## Metabolite levels in human HEK293 control and ALDH7A1-knockout cells across N-methyl-arginine doses

HEK293 cells carrying either a control guide (sgTomato) or a CRISPR knockout of ALDH7A1 were given vehicle or 5, 10 or 20 mM N-methyl-arginine for about a day in medium with dialysed serum, and their polar metabolites were measured. ALDH7A1 (antiquitin) oxidises alpha-aminoadipic semialdehyde, which sits in equilibrium with piperideine-6-carboxylate (P6C), to alpha-aminoadipate in lysine breakdown. Its inherited loss causes pyridoxine-dependent epilepsy. N-methyl-arginine, best known as a nitric oxide synthase inhibitor, also competes with lysine and arginine for cationic amino acid transporters.

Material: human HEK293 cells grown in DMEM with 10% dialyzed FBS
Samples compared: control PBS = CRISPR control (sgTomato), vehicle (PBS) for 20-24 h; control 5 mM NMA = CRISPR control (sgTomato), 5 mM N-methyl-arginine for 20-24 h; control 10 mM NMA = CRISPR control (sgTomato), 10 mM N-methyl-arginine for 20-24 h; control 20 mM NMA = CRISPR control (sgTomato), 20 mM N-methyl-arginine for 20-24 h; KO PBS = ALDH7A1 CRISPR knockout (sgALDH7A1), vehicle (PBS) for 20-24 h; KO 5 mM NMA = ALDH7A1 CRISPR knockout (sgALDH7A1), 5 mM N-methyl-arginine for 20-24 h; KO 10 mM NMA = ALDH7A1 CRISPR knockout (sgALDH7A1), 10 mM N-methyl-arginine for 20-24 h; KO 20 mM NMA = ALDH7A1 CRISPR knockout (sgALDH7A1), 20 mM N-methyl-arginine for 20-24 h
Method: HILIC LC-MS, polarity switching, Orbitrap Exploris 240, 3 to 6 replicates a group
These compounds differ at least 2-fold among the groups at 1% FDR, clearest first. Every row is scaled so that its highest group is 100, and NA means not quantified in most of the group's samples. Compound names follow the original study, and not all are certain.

Compound,control PBS,control 5 mM NMA,control 10 mM NMA,control 20 mM NMA,KO PBS,KO 5 mM NMA,KO 10 mM NMA,KO 20 mM NMA
Piperideine-6-carboxylic acid or Piperideine-2-carboxylic acid,<1,<1,<1,<1,100,16,21,6
Lysine,100,31,19,10,86,31,19,11
Saccharopine,25,9,6,5,100,50,27,21
2-Aminoadipic acid,100,20,10,4,11,12,3,<1
Arginine,100,45,25,14,89,44,25,15
Guanidinoacetic acid,100,42,14,8,82,42,17,8
N-Acetylputrescine,100,81,54,16,90,55,50,16
N-Acetylneuraminic acid,29,30,33,100,27,29,35,91
Pipecolic acid,29,32,28,29,100,33,16,29
Dimethylarginine,31,40,54,93,30,37,58,100
Glycerophosphocholine,21,33,41,100,17,28,38,90
3-Sulfinoalanine,27,39,51,84,64,69,92,100
Imidazoleacetic acid,100,52,40,30,92,48,41,32
GABA,100,71,46,41,91,71,45,41
beta-Glycerophosphoric acid,24,36,37,97,22,33,43,100
4-Guanidinobutanoic acid,25,11,82,96,21,22,82,100
Orotic acid,92,74,50,31,100,73,55,29
Dihydroorotic acid,98,100,46,21,76,91,24,25
TMP,88,79,57,41,100,87,70,50
2-Oxoadipic acid,100,36,30,37,30,34,32,62
1-Methylnicotinamide,37,45,59,69,43,59,79,100
AICAR,100,83,60,55,82,77,43,43

P6C is barely detected in untreated control cells but peaks in untreated knockout cells, while aminoadipate shows the reverse, as expected for a block at ALDH7A1. Lysine, arginine and the lysine-degradation intermediate saccharopine fall step by step with N-methyl-arginine dose in both genotypes, and P6C in knockout cells drops sharply once N-methyl-arginine is added. Dimethylarginine instead rises with dose.